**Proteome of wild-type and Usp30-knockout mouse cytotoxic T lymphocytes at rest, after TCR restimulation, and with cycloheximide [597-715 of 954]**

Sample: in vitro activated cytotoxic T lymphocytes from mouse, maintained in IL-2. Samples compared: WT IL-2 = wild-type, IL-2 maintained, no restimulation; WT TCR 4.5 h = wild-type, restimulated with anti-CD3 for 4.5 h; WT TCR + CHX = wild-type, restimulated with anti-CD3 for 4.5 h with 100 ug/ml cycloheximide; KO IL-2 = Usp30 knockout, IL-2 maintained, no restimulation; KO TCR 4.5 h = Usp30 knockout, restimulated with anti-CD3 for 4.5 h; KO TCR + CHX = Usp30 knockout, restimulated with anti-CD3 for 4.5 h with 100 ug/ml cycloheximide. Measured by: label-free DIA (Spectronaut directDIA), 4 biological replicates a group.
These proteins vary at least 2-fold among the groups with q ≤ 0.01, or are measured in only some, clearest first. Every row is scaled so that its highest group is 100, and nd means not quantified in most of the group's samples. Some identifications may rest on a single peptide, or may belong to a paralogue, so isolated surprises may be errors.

* Tomm6 [WT IL-2 = 100, WT TCR 4.5 h = 85, WT TCR + CHX = 78, KO IL-2 = 16, KO TCR 4.5 h = 17, KO TCR + CHX = 78]
* Tspyl1 [WT IL-2 = 85, WT TCR 4.5 h = 68, WT TCR + CHX = nd, KO IL-2 = 100, KO TCR 4.5 h = 74, KO TCR + CHX = 18]
* Mt1 [WT IL-2 = 100, WT TCR 4.5 h = 79, WT TCR + CHX = 80, KO IL-2 = 47, KO TCR 4.5 h = 39, KO TCR + CHX = 44]
* Dnmt3a [WT IL-2 = 53, WT TCR 4.5 h = 100, WT TCR + CHX = 49, KO IL-2 = 40, KO TCR 4.5 h = 68, KO TCR + CHX = 39]
* Slc6a9 [WT IL-2 = 34, WT TCR 4.5 h = 37, WT TCR + CHX = 46, KO IL-2 = 100, KO TCR 4.5 h = 76, KO TCR + CHX = 88]
* Slc4a2 [WT IL-2 = 21, WT TCR 4.5 h = 25, WT TCR + CHX = 37, KO IL-2 = 100, KO TCR 4.5 h = 80, KO TCR + CHX = 95]
* Fdps [WT IL-2 = 93, WT TCR 4.5 h = 90, WT TCR + CHX = 100, KO IL-2 = 48, KO TCR 4.5 h = 46, KO TCR + CHX = 54]
* Bcam [WT IL-2 = 100, WT TCR 4.5 h = 88, WT TCR + CHX = 99, KO IL-2 = 18, KO TCR 4.5 h = 30, KO TCR + CHX = nd]
* Mafk [WT IL-2 = 71, WT TCR 4.5 h = 100, WT TCR + CHX = 44, KO IL-2 = 48, KO TCR 4.5 h = 76, KO TCR + CHX = 37]
* Cish [WT IL-2 = 74, WT TCR 4.5 h = 99, WT TCR + CHX = 36, KO IL-2 = 63, KO TCR 4.5 h = 100, KO TCR + CHX = 36]
* Hdhd5 [WT IL-2 = 100, WT TCR 4.5 h = 75, WT TCR + CHX = 97, KO IL-2 = 20, KO TCR 4.5 h = 27, KO TCR + CHX = 28]
* Sema4d [WT IL-2 = 100, WT TCR 4.5 h = 52, WT TCR + CHX = 44, KO IL-2 = 97, KO TCR 4.5 h = 43, KO TCR + CHX = 37]
* Mrpl19 [WT IL-2 = 91, WT TCR 4.5 h = 100, WT TCR + CHX = 98, KO IL-2 = 36, KO TCR 4.5 h = 38, KO TCR + CHX = 28]
* Cox17 [WT IL-2 = 90, WT TCR 4.5 h = 100, WT TCR + CHX = 62, KO IL-2 = 22, KO TCR 4.5 h = 30, KO TCR + CHX = 22]
* Idh3b [WT IL-2 = 89, WT TCR 4.5 h = 93, WT TCR + CHX = 100, KO IL-2 = 35, KO TCR 4.5 h = 43, KO TCR + CHX = 38]
* Mrpl46 [WT IL-2 = 88, WT TCR 4.5 h = 100, WT TCR + CHX = 96, KO IL-2 = 16, KO TCR 4.5 h = 22, KO TCR + CHX = 14]
* Armc10 [WT IL-2 = 97, WT TCR 4.5 h = 99, WT TCR + CHX = 100, KO IL-2 = 42, KO TCR 4.5 h = 42, KO TCR + CHX = 38]
* Gse1 [WT IL-2 = 86, WT TCR 4.5 h = 100, WT TCR + CHX = 33, KO IL-2 = 74, KO TCR 4.5 h = 83, KO TCR + CHX = 36]
* Cdkn2d [WT IL-2 = 100, WT TCR 4.5 h = 74, WT TCR + CHX = 14, KO IL-2 = 84, KO TCR 4.5 h = 65, KO TCR + CHX = 25]
* Egln1 [WT IL-2 = 91, WT TCR 4.5 h = 85, WT TCR + CHX = 100, KO IL-2 = 50, KO TCR 4.5 h = 51, KO TCR + CHX = 57]
* Ifitm2 [WT IL-2 = 100, WT TCR 4.5 h = 92, WT TCR + CHX = 88, KO IL-2 = 52, KO TCR 4.5 h = 54, KO TCR + CHX = 40]
* Nfu1 [WT IL-2 = 100, WT TCR 4.5 h = 95, WT TCR + CHX = 72, KO IL-2 = 43, KO TCR 4.5 h = 45, KO TCR + CHX = 37]
* Serinc1 [WT IL-2 = 100, WT TCR 4.5 h = 95, WT TCR + CHX = 44, KO IL-2 = 69, KO TCR 4.5 h = 86, KO TCR + CHX = 37]
* Cox7a2 [WT IL-2 = 94, WT TCR 4.5 h = 100, WT TCR + CHX = 65, KO IL-2 = 19, KO TCR 4.5 h = 32, KO TCR + CHX = 13]
* Prdx5 [WT IL-2 = 98, WT TCR 4.5 h = 89, WT TCR + CHX = 100, KO IL-2 = 49, KO TCR 4.5 h = 48, KO TCR + CHX = 51]
* Mfge8 [WT IL-2 = 100, WT TCR 4.5 h = 98, WT TCR + CHX = 27, KO IL-2 = 33, KO TCR 4.5 h = 36, KO TCR + CHX = 21]
* Mtnd1 [WT IL-2 = 93, WT TCR 4.5 h = 100, WT TCR + CHX = 100, KO IL-2 = 40, KO TCR 4.5 h = 36, KO TCR + CHX = 37]
* Fbxw11 [WT IL-2 = 79, WT TCR 4.5 h = 100, WT TCR + CHX = 54, KO IL-2 = 55, KO TCR 4.5 h = 72, KO TCR + CHX = 37]
* Ldlr [WT IL-2 = 100, WT TCR 4.5 h = 81, WT TCR + CHX = 41, KO IL-2 = 48, KO TCR 4.5 h = 52, KO TCR + CHX = 37]
* Gzma [WT IL-2 = 100, WT TCR 4.5 h = 73, WT TCR + CHX = 56, KO IL-2 = 44, KO TCR 4.5 h = 36, KO TCR + CHX = 26]
* Tspo [WT IL-2 = 85, WT TCR 4.5 h = 100, WT TCR + CHX = 68, KO IL-2 = 30, KO TCR 4.5 h = 31, KO TCR + CHX = 29]
* Saysd1 [WT IL-2 = 49, WT TCR 4.5 h = 53, WT TCR + CHX = 43, KO IL-2 = 90, KO TCR 4.5 h = 100, KO TCR + CHX = 77]
* Mpp2 [WT IL-2 = 100, WT TCR 4.5 h = 89, WT TCR + CHX = 55, KO IL-2 = nd, KO TCR 4.5 h = 19, KO TCR + CHX = nd]
* Cyp2s1 [WT IL-2 = 73, WT TCR 4.5 h = 70, WT TCR + CHX = 100, KO IL-2 = 33, KO TCR 4.5 h = 15, KO TCR + CHX = 60]
* Tamm41 [WT IL-2 = 93, WT TCR 4.5 h = 100, WT TCR + CHX = 99, KO IL-2 = 26, KO TCR 4.5 h = 28, KO TCR + CHX = 25]
* Abcd3 [WT IL-2 = 85, WT TCR 4.5 h = 100, WT TCR + CHX = 95, KO IL-2 = 41, KO TCR 4.5 h = 49, KO TCR + CHX = 33]
* Nek6 [WT IL-2 = 70, WT TCR 4.5 h = 100, WT TCR + CHX = 40, KO IL-2 = 57, KO TCR 4.5 h = 81, KO TCR + CHX = 24]
* Plek [WT IL-2 = 35, WT TCR 4.5 h = 78, WT TCR + CHX = 33, KO IL-2 = 60, KO TCR 4.5 h = 100, KO TCR + CHX = 60]
* Lars2 [WT IL-2 = 100, WT TCR 4.5 h = 91, WT TCR + CHX = 94, KO IL-2 = 39, KO TCR 4.5 h = 42, KO TCR + CHX = 40]
* Ireb2 [WT IL-2 = 100, WT TCR 4.5 h = 100, WT TCR + CHX = 95, KO IL-2 = 48, KO TCR 4.5 h = 44, KO TCR + CHX = 33]
* Aldh1b1 [WT IL-2 = 87, WT TCR 4.5 h = 93, WT TCR + CHX = 100, KO IL-2 = 14, KO TCR 4.5 h = 36, KO TCR + CHX = 20]
* Acot2 [WT IL-2 = 100, WT TCR 4.5 h = 98, WT TCR + CHX = 100, KO IL-2 = 45, KO TCR 4.5 h = 51, KO TCR + CHX = 50]
* Zbtb7b [WT IL-2 = 40, WT TCR 4.5 h = 31, WT TCR + CHX = 28, KO IL-2 = 86, KO TCR 4.5 h = 83, KO TCR + CHX = 100]
* Rhot2 [WT IL-2 = 90, WT TCR 4.5 h = 100, WT TCR + CHX = 95, KO IL-2 = 39, KO TCR 4.5 h = 45, KO TCR + CHX = 39]
* Parl [WT IL-2 = 92, WT TCR 4.5 h = 100, WT TCR + CHX = 97, KO IL-2 = 37, KO TCR 4.5 h = 45, KO TCR + CHX = 38]
* Acat2 [WT IL-2 = 91, WT TCR 4.5 h = 81, WT TCR + CHX = 100, KO IL-2 = 53, KO TCR 4.5 h = 47, KO TCR + CHX = 56]
* Sfxn3 [WT IL-2 = 96, WT TCR 4.5 h = 82, WT TCR + CHX = 100, KO IL-2 = 27, KO TCR 4.5 h = 31, KO TCR + CHX = 31]
* Kdm5c [WT IL-2 = 96, WT TCR 4.5 h = 100, WT TCR + CHX = 56, KO IL-2 = 23, KO TCR 4.5 h = 24, KO TCR + CHX = 14]
* Cdkn2a [WT IL-2 = 35, WT TCR 4.5 h = 100, WT TCR + CHX = 35, KO IL-2 = 24, KO TCR 4.5 h = 31, KO TCR + CHX = 11]
* Ube3b [WT IL-2 = 100, WT TCR 4.5 h = 91, WT TCR + CHX = 92, KO IL-2 = 40, KO TCR 4.5 h = 33, KO TCR + CHX = 30]
* Lilrb4a [WT IL-2 = 47, WT TCR 4.5 h = 100, WT TCR + CHX = 15, KO IL-2 = 38, KO TCR 4.5 h = 87, KO TCR + CHX = 31]
* Paat [WT IL-2 = 79, WT TCR 4.5 h = 100, WT TCR + CHX = 42, KO IL-2 = 66, KO TCR 4.5 h = 90, KO TCR + CHX = 54]
* Tmem126a [WT IL-2 = 86, WT TCR 4.5 h = 100, WT TCR + CHX = 87, KO IL-2 = 36, KO TCR 4.5 h = 43, KO TCR + CHX = 39]
* Il2 [WT IL-2 = 76, WT TCR 4.5 h = 100, WT TCR + CHX = 22, KO IL-2 = 29, KO TCR 4.5 h = 47, KO TCR + CHX = 23]
* Opa1 [WT IL-2 = 99, WT TCR 4.5 h = 100, WT TCR + CHX = 94, KO IL-2 = 30, KO TCR 4.5 h = 41, KO TCR + CHX = 35]
* Dusp11 [WT IL-2 = 86, WT TCR 4.5 h = 100, WT TCR + CHX = 37, KO IL-2 = 86, KO TCR 4.5 h = 94, KO TCR + CHX = 42]
* Bcl2l13 [WT IL-2 = 98, WT TCR 4.5 h = 100, WT TCR + CHX = 88, KO IL-2 = 48, KO TCR 4.5 h = 45, KO TCR + CHX = 39]
* Bscl2 [WT IL-2 = 31, WT TCR 4.5 h = 41, WT TCR + CHX = 43, KO IL-2 = 97, KO TCR 4.5 h = 87, KO TCR + CHX = 100]
* Oxnad1 [WT IL-2 = 91, WT TCR 4.5 h = 94, WT TCR + CHX = 100, KO IL-2 = 45, KO TCR 4.5 h = 48, KO TCR + CHX = 49]
* Fhl2 [WT IL-2 = 79, WT TCR 4.5 h = 100, WT TCR + CHX = 65, KO IL-2 = 39, KO TCR 4.5 h = 54, KO TCR + CHX = 35]
* Pex11b [WT IL-2 = 93, WT TCR 4.5 h = 100, WT TCR + CHX = 98, KO IL-2 = 32, KO TCR 4.5 h = 44, KO TCR + CHX = 34]
* Acad8 [WT IL-2 = 84, WT TCR 4.5 h = 91, WT TCR + CHX = 100, KO IL-2 = 26, KO TCR 4.5 h = 29, KO TCR + CHX = 18]
* Fundc1 [WT IL-2 = 100, WT TCR 4.5 h = 96, WT TCR + CHX = 85, KO IL-2 = 45, KO TCR 4.5 h = 48, KO TCR + CHX = 36]
* Ndc80 [WT IL-2 = 12, WT TCR 4.5 h = 98, WT TCR + CHX = 100, KO IL-2 = 35, KO TCR 4.5 h = 36, KO TCR + CHX = 11]
* Timm9 [WT IL-2 = 93, WT TCR 4.5 h = 100, WT TCR + CHX = 87, KO IL-2 = 24, KO TCR 4.5 h = 49, KO TCR + CHX = 58]
* Mrpl43 [WT IL-2 = 100, WT TCR 4.5 h = 54, WT TCR + CHX = 65, KO IL-2 = 10, KO TCR 4.5 h = 11, KO TCR + CHX = 11]
* Tomm20 [WT IL-2 = 73, WT TCR 4.5 h = 88, WT TCR + CHX = 100, KO IL-2 = 29, KO TCR 4.5 h = 14, KO TCR + CHX = 16]
* Fis1 [WT IL-2 = 49, WT TCR 4.5 h = 83, WT TCR + CHX = 100, KO IL-2 = 30, KO TCR 4.5 h = 39, KO TCR + CHX = 21]
* Glrx5 [WT IL-2 = 88, WT TCR 4.5 h = 100, WT TCR + CHX = 77, KO IL-2 = 47, KO TCR 4.5 h = 57, KO TCR + CHX = 35]
* Orc6 [WT IL-2 = 100, WT TCR 4.5 h = 80, WT TCR + CHX = 48, KO IL-2 = 76, KO TCR 4.5 h = 85, KO TCR + CHX = 50]
* Ndufb8 [WT IL-2 = 98, WT TCR 4.5 h = 100, WT TCR + CHX = 97, KO IL-2 = nd, KO TCR 4.5 h = 39, KO TCR + CHX = 13]
* Cd27 [WT IL-2 = 76, WT TCR 4.5 h = 90, WT TCR + CHX = 32, KO IL-2 = 100, KO TCR 4.5 h = 80, KO TCR + CHX = 50]
* Prf1 [WT IL-2 = 71, WT TCR 4.5 h = 100, WT TCR + CHX = 46, KO IL-2 = 31, KO TCR 4.5 h = 55, KO TCR + CHX = 25]
* Cep85 [WT IL-2 = 97, WT TCR 4.5 h = 100, WT TCR + CHX = 58, KO IL-2 = 15, KO TCR 4.5 h = 31, KO TCR + CHX = 29]
* Aifm2 [WT IL-2 = 83, WT TCR 4.5 h = 94, WT TCR + CHX = 100, KO IL-2 = 41, KO TCR 4.5 h = 45, KO TCR + CHX = 46]
* Tbc1d8b [WT IL-2 = 37, WT TCR 4.5 h = 100, WT TCR + CHX = 46, KO IL-2 = 25, KO TCR 4.5 h = 19, KO TCR + CHX = 17]
* Tnfrsf4 [WT IL-2 = 42, WT TCR 4.5 h = 100, WT TCR + CHX = 36, KO IL-2 = 42, KO TCR 4.5 h = 68, KO TCR + CHX = 31]
* Tjp1 [WT IL-2 = 100, WT TCR 4.5 h = 71, WT TCR + CHX = 80, KO IL-2 = 25, KO TCR 4.5 h = 27, KO TCR + CHX = 31]
* Abhd11 [WT IL-2 = 92, WT TCR 4.5 h = 90, WT TCR + CHX = 100, KO IL-2 = 30, KO TCR 4.5 h = 43, KO TCR + CHX = 31]
* Polrmt [WT IL-2 = 93, WT TCR 4.5 h = 100, WT TCR + CHX = 95, KO IL-2 = 47, KO TCR 4.5 h = 54, KO TCR + CHX = 42]
* Gtse1 [WT IL-2 = 48, WT TCR 4.5 h = 46, WT TCR + CHX = 44, KO IL-2 = 100, KO TCR 4.5 h = 86, KO TCR + CHX = 85]
* Micu1 [WT IL-2 = 93, WT TCR 4.5 h = 100, WT TCR + CHX = 69, KO IL-2 = 27, KO TCR 4.5 h = 31, KO TCR + CHX = 18]
* Kdm4b [WT IL-2 = 100, WT TCR 4.5 h = 94, WT TCR + CHX = 96, KO IL-2 = 61, KO TCR 4.5 h = 55, KO TCR + CHX = 48]
* Gm2a [WT IL-2 = 100, WT TCR 4.5 h = 74, WT TCR + CHX = 83, KO IL-2 = 53, KO TCR 4.5 h = 43, KO TCR + CHX = 43]
* Usp30 [WT IL-2 = 88, WT TCR 4.5 h = 100, WT TCR + CHX = 85, KO IL-2 = 19, KO TCR 4.5 h = 22, KO TCR + CHX = nd]
* Tdg [WT IL-2 = 69, WT TCR 4.5 h = 100, WT TCR + CHX = 48, KO IL-2 = 57, KO TCR 4.5 h = 67, KO TCR + CHX = 42]
* Hkdc1 [WT IL-2 = 93, WT TCR 4.5 h = 100, WT TCR + CHX = 92, KO IL-2 = nd, KO TCR 4.5 h = 42, KO TCR + CHX = 42]
* Aebp2 [WT IL-2 = 86, WT TCR 4.5 h = 100, WT TCR + CHX = 49, KO IL-2 = 72, KO TCR 4.5 h = 80, KO TCR + CHX = 46]
* Itm2c [WT IL-2 = 100, WT TCR 4.5 h = 97, WT TCR + CHX = 48, KO IL-2 = 97, KO TCR 4.5 h = 90, KO TCR + CHX = 21]
* Cdk5rap1 [WT IL-2 = 100, WT TCR 4.5 h = 78, WT TCR + CHX = 68, KO IL-2 = 28, KO TCR 4.5 h = 39, KO TCR + CHX = nd]
* Tbrg4 [WT IL-2 = 100, WT TCR 4.5 h = 96, WT TCR + CHX = 88, KO IL-2 = 26, KO TCR 4.5 h = 28, KO TCR + CHX = 32]
* Evi2a [WT IL-2 = 100, WT TCR 4.5 h = 69, WT TCR + CHX = 44, KO IL-2 = 83, KO TCR 4.5 h = 58, KO TCR + CHX = 35]
* Soat2 [WT IL-2 = 50, WT TCR 4.5 h = 52, WT TCR + CHX = 45, KO IL-2 = 88, KO TCR 4.5 h = 98, KO TCR + CHX = 100]
* P01851, T-cell receptor beta-2 chain C region [WT IL-2 = 100, WT TCR 4.5 h = 75, WT TCR + CHX = 40, KO IL-2 = 89, KO TCR 4.5 h = 70, KO TCR + CHX = 34]
* Kctd10 [WT IL-2 = 89, WT TCR 4.5 h = 100, WT TCR + CHX = 53, KO IL-2 = 72, KO TCR 4.5 h = 90, KO TCR + CHX = 41]
* Adgre5 [WT IL-2 = 45, WT TCR 4.5 h = 60, WT TCR + CHX = 47, KO IL-2 = 87, KO TCR 4.5 h = 100, KO TCR + CHX = 75]
* Eif1b [WT IL-2 = 77, WT TCR 4.5 h = 94, WT TCR + CHX = 46, KO IL-2 = 73, KO TCR 4.5 h = 100, KO TCR + CHX = 48]
* Cbx4 [WT IL-2 = 84, WT TCR 4.5 h = 61, WT TCR + CHX = 44, KO IL-2 = 100, KO TCR 4.5 h = 79, KO TCR + CHX = 75]
* Slc25a16 [WT IL-2 = 100, WT TCR 4.5 h = 98, WT TCR + CHX = 74, KO IL-2 = 42, KO TCR 4.5 h = 53, KO TCR + CHX = 37]
* Sorl1 [WT IL-2 = 99, WT TCR 4.5 h = 79, WT TCR + CHX = 26, KO IL-2 = 100, KO TCR 4.5 h = 76, KO TCR + CHX = 42]
* Tstd3 [WT IL-2 = 70, WT TCR 4.5 h = 100, WT TCR + CHX = 88, KO IL-2 = 31, KO TCR 4.5 h = 42, KO TCR + CHX = 47]
* Ung [WT IL-2 = 100, WT TCR 4.5 h = 77, WT TCR + CHX = 49, KO IL-2 = 47, KO TCR 4.5 h = 42, KO TCR + CHX = 33]
* Cd82 [WT IL-2 = 65, WT TCR 4.5 h = 100, WT TCR + CHX = 44, KO IL-2 = 79, KO TCR 4.5 h = 84, KO TCR + CHX = 59]
* Recql4 [WT IL-2 = 48, WT TCR 4.5 h = 33, WT TCR + CHX = 46, KO IL-2 = 94, KO TCR 4.5 h = 100, KO TCR + CHX = 88]
* Bphl [WT IL-2 = 90, WT TCR 4.5 h = 88, WT TCR + CHX = 100, KO IL-2 = 19, KO TCR 4.5 h = 43, KO TCR + CHX = 31]
* Tor3a [WT IL-2 = 41, WT TCR 4.5 h = 33, WT TCR + CHX = 26, KO IL-2 = 67, KO TCR 4.5 h = 100, KO TCR + CHX = 85]
* Mrpl54 [WT IL-2 = 94, WT TCR 4.5 h = 100, WT TCR + CHX = 78, KO IL-2 = 23, KO TCR 4.5 h = 49, KO TCR + CHX = 56]
* Klhl9 [WT IL-2 = 100, WT TCR 4.5 h = 86, WT TCR + CHX = 25, KO IL-2 = 60, KO TCR 4.5 h = 77, KO TCR + CHX = 34]
* Fars2 [WT IL-2 = 76, WT TCR 4.5 h = 100, WT TCR + CHX = 84, KO IL-2 = 30, KO TCR 4.5 h = 33, KO TCR + CHX = 28]
* Tk1 [WT IL-2 = 100, WT TCR 4.5 h = 68, WT TCR + CHX = 65, KO IL-2 = 74, KO TCR 4.5 h = 51, KO TCR + CHX = 44]
* N4bp2l1 [WT IL-2 = 31, WT TCR 4.5 h = 28, WT TCR + CHX = 30, KO IL-2 = 100, KO TCR 4.5 h = 85, KO TCR + CHX = 56]
* Ifngr1 [WT IL-2 = 90, WT TCR 4.5 h = 49, WT TCR + CHX = 38, KO IL-2 = 100, KO TCR 4.5 h = 63, KO TCR + CHX = 44]
* Morf4l1 [WT IL-2 = 100, WT TCR 4.5 h = 87, WT TCR + CHX = 41, KO IL-2 = 80, KO TCR 4.5 h = 75, KO TCR + CHX = 44]
* Cxcr4 [WT IL-2 = 100, WT TCR 4.5 h = 55, WT TCR + CHX = 68, KO IL-2 = 39, KO TCR 4.5 h = 21, KO TCR + CHX = 24]
* Slc25a35 [WT IL-2 = 93, WT TCR 4.5 h = 92, WT TCR + CHX = 100, KO IL-2 = 31, KO TCR 4.5 h = 43, KO TCR + CHX = 34]
* Mrpl57 [WT IL-2 = 78, WT TCR 4.5 h = 92, WT TCR + CHX = 100, KO IL-2 = 42, KO TCR 4.5 h = 31, KO TCR + CHX = 33]
* P4ha2 [WT IL-2 = 90, WT TCR 4.5 h = 100, WT TCR + CHX = 100, KO IL-2 = 61, KO TCR 4.5 h = 55, KO TCR + CHX = 39]
* Adam19 [WT IL-2 = 100, WT TCR 4.5 h = 57, WT TCR + CHX = 53, KO IL-2 = 39, KO TCR 4.5 h = 39, KO TCR + CHX = 31]
* Ndufa12 [WT IL-2 = 97, WT TCR 4.5 h = 100, WT TCR + CHX = 98, KO IL-2 = 32, KO TCR 4.5 h = 30, KO TCR + CHX = 31]